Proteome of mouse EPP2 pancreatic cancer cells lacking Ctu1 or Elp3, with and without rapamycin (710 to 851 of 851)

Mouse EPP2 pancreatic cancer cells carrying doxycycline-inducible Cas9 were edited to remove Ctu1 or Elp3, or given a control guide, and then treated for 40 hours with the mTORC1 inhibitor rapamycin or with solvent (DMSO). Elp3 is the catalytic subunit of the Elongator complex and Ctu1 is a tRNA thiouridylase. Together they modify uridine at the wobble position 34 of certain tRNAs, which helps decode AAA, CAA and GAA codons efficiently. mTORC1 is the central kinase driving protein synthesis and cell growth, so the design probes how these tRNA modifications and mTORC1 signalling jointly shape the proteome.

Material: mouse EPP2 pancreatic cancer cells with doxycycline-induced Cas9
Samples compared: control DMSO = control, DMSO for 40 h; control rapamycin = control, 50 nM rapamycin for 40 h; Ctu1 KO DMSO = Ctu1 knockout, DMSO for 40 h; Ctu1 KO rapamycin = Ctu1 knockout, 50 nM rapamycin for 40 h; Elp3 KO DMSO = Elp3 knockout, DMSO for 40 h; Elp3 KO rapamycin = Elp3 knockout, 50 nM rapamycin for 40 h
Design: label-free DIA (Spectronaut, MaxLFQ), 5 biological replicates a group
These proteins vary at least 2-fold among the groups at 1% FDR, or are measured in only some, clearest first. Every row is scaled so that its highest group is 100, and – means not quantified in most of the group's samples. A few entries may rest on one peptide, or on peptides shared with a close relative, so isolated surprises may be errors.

| gene | protein name | control DMSO | control rapamycin | Ctu1 KO DMSO | Ctu1 KO rapamycin | Elp3 KO DMSO | Elp3 KO rapamycin |
| --- | --- | --- | --- | --- | --- | --- | --- |
| Mpnd | MPN domain-containing protein | 100 | 82 | 61 | 53 | 46 | 57 |
| Mapk8ip3 | C-Jun-amino-terminal kinase-interacting protein 3 | 64 | 51 | 48 | 61 | 73 | 100 |
| Cavin4 | Caveolae-associated protein 4 | 43 | 74 | 71 | 88 | 88 | 100 |
| Ndrg2 | Protein NDRG2 | 100 | 69 | 54 | 40 | 50 | 35 |
| Adss1 | Adenylosuccinate synthetase isozyme 1 | 74 | 66 | 53 | 100 | 39 | 86 |
| Ramac | RNA guanine-N7 methyltransferase activating subunit | 89 | 100 | 67 | 46 | 56 | 40 |
| Adam9 | Disintegrin and metalloproteinase domain-containing protein 9 | 48 | 47 | 53 | 89 | 67 | 100 |
| Ext1 | Exostosin-1 | 35 | 44 | 56 | 98 | 49 | 100 |
| Gnl2 | Nucleolar GTP-binding protein 2 | 86 | 74 | 84 | 50 | 100 | 54 |
| Nol7 | U3 small nucleolar RNA-associated protein NOL7 | 100 | 53 | 59 | 42 | 64 | 64 |
| Cep290 | Centrosomal protein of 290 kDa | 94 | 89 | 100 | 35 | 76 | 33 |
| Lamp1 | Lysosome-associated membrane glycoprotein 1 | 43 | 53 | 57 | 94 | 74 | 100 |
| S100a4 | Protein S100-A4 | 45 | 92 | 58 | 100 | 51 | 81 |
| Foxc1 | Forkhead box protein C1 | 100 | 55 | 65 | 31 | 54 | 43 |
| Tenm4 | Teneurin-4 | 78 | 62 | 64 | 48 | 100 | 99 |
| FRRS1 | Ferric-chelate reductase 1 | 45 | 45 | 57 | 85 | 78 | 100 |
| Ssh1 | Protein phosphatase Slingshot homolog 1 | 50 | 60 | 53 | 81 | 53 | 100 |
| Gpn3 | GPN-loop GTPase 3 | 93 | 100 | 86 | 63 | 88 | 31 |
| Tst | Thiosulfate sulfurtransferase | 100 | 89 | 57 | 46 | 50 | 54 |
| Nucb2 | Nucleobindin-2 | 42 | 67 | 60 | 94 | 65 | 100 |
| Lgals1 | Galectin-1 | 46 | 61 | 62 | 86 | 74 | 100 |
| Slc39a10 | Zinc transporter ZIP10 | 100 | 75 | 82 | 45 | 68 | 62 |
| Ifit1 | Antiviral innate immune response effector IFIT1 | 32 | 76 | 67 | 100 | 46 | 83 |
| Iqgap2 | Ras GTPase-activating-like protein IQGAP2 | 48 | 78 | 58 | 84 | 66 | 100 |
| Tor3a | Torsin-3A | 71 | 41 | 58 | 74 | 52 | 100 |
| Casp8ap2 | CASP8-associated protein 2 | 100 | 69 | 79 | 43 | 71 | 46 |
| Mettl27 | Methyltransferase like 27 | 55 | 74 | 44 | 100 | 38 | 89 |
| Sun1 | SUN domain-containing protein 1 | 100 | 61 | 64 | 45 | 74 | 49 |
| Depdc1a | DEP domain-containing protein 1A | 100 | 64 | 95 | 38 | 63 | 48 |
| Slit2 | Slit homolog 2 protein | 41 | 37 | 52 | 84 | 78 | 100 |
| Aga | N(4)-(beta-N-acetylglucosaminyl)-L-asparaginase | 44 | 74 | 50 | 100 | 71 | 90 |
| Map3k5 | Mitogen-activated protein kinase kinase kinase 5 | 49 | 57 | 53 | 86 | 57 | 100 |
| Gprc5a | Retinoic acid-induced protein 3 | 44 | 38 | 35 | 92 | 55 | 100 |
| N4bp3 | NEDD4-binding protein 3 | 79 | 100 | 75 | 45 | 62 | 52 |
| Decr1 | 2,4-dienoyl-CoA reductase [(3E)-enoyl-CoA-producing], mitochondrial | 40 | 74 | 59 | 100 | 59 | 85 |
| Nrf1 | Nuclear respiratory factor 1 | 100 | 93 | 82 | 54 | 78 | 45 |
| Cr1l | Complement component receptor 1-like protein | 56 | 49 | 72 | 79 | 100 | 84 |
| Rnf5 | E3 ubiquitin-protein ligase RNF5 | 100 | 65 | 68 | 44 | 51 | 43 |
| Tpm2 | Tropomyosin beta chain | 50 | 62 | 71 | 100 | 58 | 81 |
| Alg8 | Dolichyl pyrophosphate Glc1Man9GlcNAc2 alpha-1,3-glucosyltransferase | 52 | 47 | 35 | 61 | 72 | 100 |
| Klhdc10 | Kelch domain-containing protein 10 | 93 | 89 | 88 | 50 | 100 | 54 |
| Odf2 | Outer dense fiber protein 2 | 100 | 75 | 92 | 47 | 80 | 54 |
| Haspin | Serine/threonine-protein kinase haspin | 100 | 74 | 78 | 47 | 74 | 53 |
| Eno2 | Gamma-enolase | 40 | 32 | 42 | 62 | 32 | 100 |
| Ccdc77 | Coiled-coil domain-containing protein 77 | 100 | 62 | 64 | 43 | 51 | 45 |
| Cox7a2 | Cytochrome c oxidase subunit 7A2, mitochondrial | 83 | 80 | 100 | 43 | 74 | 31 |
| Cdc42ep1 | Cdc42 effector protein 1 | 82 | 100 | 89 | 64 | 59 | 48 |
| Ifitm3 | Interferon-induced transmembrane protein 3 | 48 | 59 | 53 | 68 | 57 | 100 |
| Ubl7 | Ubiquitin-like protein 7 | 100 | 83 | 82 | 44 | 49 | 40 |
| Col4a1 | Collagen alpha-1(IV) chain | 47 | 62 | 79 | 78 | 100 | 81 |
| L3mbtl2 | Lethal(3)malignant brain tumor-like protein 2 | 100 | 83 | 68 | 42 | 82 | 45 |
| Pdgfrb | Platelet-derived growth factor receptor beta | 36 | 100 | 40 | 63 | 40 | 77 |
| Acvr1 | Activin receptor type-1 | 35 | 54 | 59 | 91 | 76 | 100 |
| Gas7 | Growth arrest-specific protein 7 | 48 | 75 | 63 | 100 | 57 | 86 |
| Snapc4 | snRNA-activating protein complex subunit 4 | 98 | 82 | 100 | 72 | 82 | 49 |
| Suv39h1 | Histone-lysine N-methyltransferase SUV39H1 | 100 | 83 | 92 | 50 | 84 | 60 |
| Top2a | DNA topoisomerase 2-alpha | 94 | 64 | 84 | 44 | 100 | 48 |
| Ccdc59 | Thyroid transcription factor 1-associated protein 26 | 100 | 80 | 61 | 48 | 83 | 57 |
| Cfap36 | Cilia- and flagella-associated protein 36 | 100 | 76 | 86 | 48 | 66 | 44 |
| Tom1l2 | TOM1-like protein 2 | 50 | 70 | 68 | 89 | 73 | 100 |
| Lad1 | Ladinin-1 | 55 | 100 | 49 | 96 | 50 | 71 |
| S100a13 | Protein S100-A13 | 44 | 65 | 50 | 100 | 47 | 82 |
| Swi5 | DNA repair protein SWI5 homolog | 72 | 100 | 75 | 56 | 68 | 40 |
| Copz2 | Coatomer subunit zeta-2 | 49 | 72 | 47 | 100 | 52 | 87 |
| Polr3k | DNA-directed RNA polymerase III subunit RPC10 | 77 | 100 | 80 | 63 | 66 | 48 |
| Aamdc | Mth938 domain-containing protein | 47 | 77 | 63 | 100 | 56 | 87 |
| Abcc5 | ATP-binding cassette sub-family C member 5 | 49 | 55 | 71 | 87 | 87 | 100 |
| Ift27 | Intraflagellar transport protein 27 homolog | 67 | 100 | 72 | 70 | 48 | 60 |
| Ank1 | Ankyrin-1 | 43 | 71 | 58 | 83 | 64 | 100 |
| Cops8 | COP9 signalosome complex subunit 8 | 94 | 100 | 80 | 65 | 76 | 41 |
| Lsm10 | U7 snRNA-associated Sm-like protein LSm10 | 100 | 73 | 100 | 64 | 95 | 50 |
| Vkorc1 | Vitamin K epoxide reductase complex subunit 1 | 49 | 74 | 62 | 99 | 65 | 100 |
| Znf664 | Zinc finger protein 664 | 69 | 100 | 66 | 47 | 55 | 46 |
| Ddah2 | Putative hydrolase DDAH2 | 58 | 72 | 61 | 100 | 43 | 82 |
| Fem1aa | Protein fem-1 homolog A-A | 48 | 67 | 68 | 90 | 98 | 100 |
| Pcmtd1 | Protein-L-isoaspartate O-methyltransferase domain-containing protein 1 | 45 | 65 | 48 | 82 | 43 | 100 |
| Ssbp1 | Single-stranded DNA-binding protein, mitochondrial | 96 | 100 | 78 | 66 | 71 | 37 |
| Yipf5 | Protein YIPF5 | 46 | 57 | 68 | 97 | 66 | 100 |
| Ech1 | Delta(3,5)-Delta(2,4)-dienoyl-CoA isomerase, mitochondrial | 41 | 83 | 53 | 82 | 68 | 100 |
| Znf507 | Zinc finger protein 507 | 100 | 82 | 91 | 62 | 62 | 47 |
| Adi1 | Acireductone dioxygenase | 100 | 81 | 90 | 60 | 75 | 47 |
| Ptrh1 | Probable peptidyl-tRNA hydrolase | 50 | 43 | 58 | 80 | 66 | 100 |
| Tpm3-rs7 | Tropomyosin 3, related sequence 7 | 44 | 67 | 68 | 77 | 74 | 100 |
| Q9D7E4 | UPF0449 protein C19orf25 homolog | 100 | 92 | 89 | 37 | 56 | 40 |
| Plekhg5 | Pleckstrin homology domain-containing family G member 5 | 47 | 87 | 48 | 100 | 62 | 88 |
| Dipk2a | Divergent protein kinase domain 2A | 100 | 70 | 94 | 49 | 79 | 61 |
| Ccnd2 | G1/S-specific cyclin-D2 | 47 | 64 | 64 | 96 | 96 | 100 |
| Eif1ax | Eukaryotic translation initiation factor 1A, X-chromosomal | 97 | 100 | 83 | 64 | 93 | 44 |
| Slc44a1 | Choline transporter-like protein 1 | 46 | 63 | 65 | 96 | 73 | 100 |
| Ewsr1 | RNA-binding protein EWS | 80 | 100 | 91 | 79 | 85 | 49 |
| Nupr1 | Nuclear protein 1 | 83 | 41 | 59 | 72 | 73 | 100 |
| Myo1c | Unconventional myosin-Ic | 49 | 50 | 58 | 91 | 73 | 100 |
| Ctnnb1 | Catenin beta-1 | 47 | 48 | 59 | 83 | 81 | 100 |
| H2-Q4 | Histocompatibility 2, Q region locus 4 | 89 | 76 | 90 | 59 | 100 | 45 |
| Fancc | Fanconi anemia group C protein homolog | 96 | 100 | 91 | 71 | 50 | 64 |
| Ube2d1 | Ubiquitin-conjugating enzyme E2 D1 | 77 | 100 | 84 | 83 | 81 | 41 |
| Lsm4 | U6 snRNA-associated Sm-like protein LSm4 | 96 | 100 | 92 | 68 | 80 | 47 |
| Pcgf6 | Polycomb group RING finger protein 6 | 100 | 95 | 83 | 47 | 78 | 51 |
| Mplkip | M-phase-specific PLK1-interacting protein | 100 | 68 | 94 | 60 | 69 | 44 |
| Ptrhd1 | Putative peptidyl-tRNA hydrolase PTRHD1 | 100 | 84 | 89 | 58 | 66 | 46 |
| Arsa | Arylsulfatase A | 76 | 84 | 64 | 100 | 42 | 99 |
| Adam15 | Disintegrin and metalloproteinase domain-containing protein 15 | 69 | 49 | 69 | 80 | 100 | 70 |
| Iah1 | Isoamyl acetate-hydrolyzing esterase 1 homolog | 47 | 70 | 77 | 100 | 78 | 71 |
| Amotl2 | Angiomotin-like protein 2 | 39 | 50 | 50 | 100 | 59 | 89 |
| Ssbp3 | Single-stranded DNA-binding protein 3 | 75 | 100 | 77 | 59 | 46 | 44 |
| Ggact | Gamma-glutamylaminecyclotransferase | 48 | 67 | 92 | 100 | 76 | 61 |
| Ppic | Peptidyl-prolyl cis-trans isomerase C | 73 | 91 | 100 | 73 | 92 | 48 |
| Fcf1 | rRNA-processing protein FCF1 homolog | 100 | 75 | 77 | 66 | 70 | 48 |
| Cntrl | Centriolin | 100 | 79 | 94 | 48 | 77 | 60 |
| Ndrg1 | Protein NDRG1 | 64 | 54 | 50 | 86 | 61 | 100 |
| Ufsp1 | Ufm1-specific protease 1 | 45 | 71 | 82 | 83 | 75 | 100 |
| Atf1 | Cyclic AMP-dependent transcription factor ATF-1 | 90 | 100 | 79 | 59 | 71 | 46 |
| Ttll4 | Tubulin monoglutamylase TTLL4 | 94 | 79 | 97 | 50 | 100 | 49 |
| Q8VCE4 | Uncharacterized protein C9orf40 homolog | 100 | 70 | 89 | 56 | 70 | 43 |
| Mpv17 | Mitochondrial inner membrane protein Mpv17 | 46 | 55 | 59 | 86 | 60 | 100 |
| Rpl39 | Large ribosomal subunit protein eL39 | 99 | 88 | 87 | 60 | 100 | 43 |
| Elavl2/Elavl4 | ELAV-like protein 2 | 47 | 48 | 64 | 76 | 81 | 100 |
| Simc1 | SUMO-interacting motif-containing protein 1 | 100 | 97 | 95 | 67 | 81 | 48 |
| Retreg2 | Reticulophagy regulator 2 | 49 | 66 | 60 | 100 | 89 | 90 |
| Polr2f | DNA-directed RNA polymerases I, II, and III subunit RPABC2 | 100 | 88 | 98 | 54 | 81 | 44 |
| Psmb4 | Proteasome subunit beta type-4 | 96 | 100 | 79 | 78 | 80 | 44 |
| Tmsb10 | Thymosin beta-10 | 41 | 78 | 72 | 100 | 49 | 96 |
| Depdc1b | DEP domain-containing protein 1B | 100 | 86 | 95 | 59 | 81 | 41 |
| Gm32717 | Predicted gene, 32717 | 76 | 100 | 76 | 44 | 51 | 55 |
| Usp11 | Ubiquitin carboxyl-terminal hydrolase 11 | 49 | 78 | 57 | 100 | 49 | 97 |
| Atg14 | Beclin 1-associated autophagy-related key regulator | 64 | 66 | 71 | 100 | 47 | 99 |
| Aen | Apoptosis-enhancing nuclease | 43 | 41 | 70 | 53 | 100 | 62 |
| Zfp395 | Zinc finger protein 395 | 100 | 83 | 73 | 54 | 46 | 55 |
| Ccdc14 | Coiled-coil domain-containing protein 14 | 91 | 84 | 100 | 49 | 96 | 68 |
| Zmat2 | Zinc finger matrin-type protein 2 | 100 | 93 | 80 | 49 | 78 | 50 |
| Dipk1b | Divergent protein kinase domain 1B | 80 | 100 | 64 | 58 | 45 | 61 |
| Ak1 | Adenylate kinase isoenzyme 1 | 48 | 100 | 59 | 96 | 52 | 86 |
| Mcph1 | Microcephalin | 100 | 71 | 56 | 48 | 61 | 53 |
| Six4 | Homeobox protein SIX4 | 71 | 100 | 71 | 48 | 72 | 48 |
| D2hgdh | D-2-hydroxyglutarate dehydrogenase, mitochondrial | 73 | 92 | 66 | 100 | 50 | 84 |
| Ten1 | CST complex subunit TEN1 | 61 | 100 | 85 | 79 | 61 | 48 |
| Tpst2 | Protein-tyrosine sulfotransferase 2 | 50 | 78 | 68 | 100 | 74 | 88 |
| Msl3 | MSL complex subunit 3 | 100 | 78 | 79 | 64 | 67 | 50 |
| Mlf2 | Myeloid leukemia factor 2 | 92 | 87 | 100 | 66 | 90 | 50 |
| Znf451 | E3 SUMO-protein ligase ZNF451 | 100 | 73 | 75 | 58 | 77 | 45 |
| Slc35a2 | UDP-galactose translocator | 80 | 49 | 98 | 100 | 88 | 91 |
| Atxn3 | Ataxin-3 | 87 | 100 | 70 | 74 | 67 | 49 |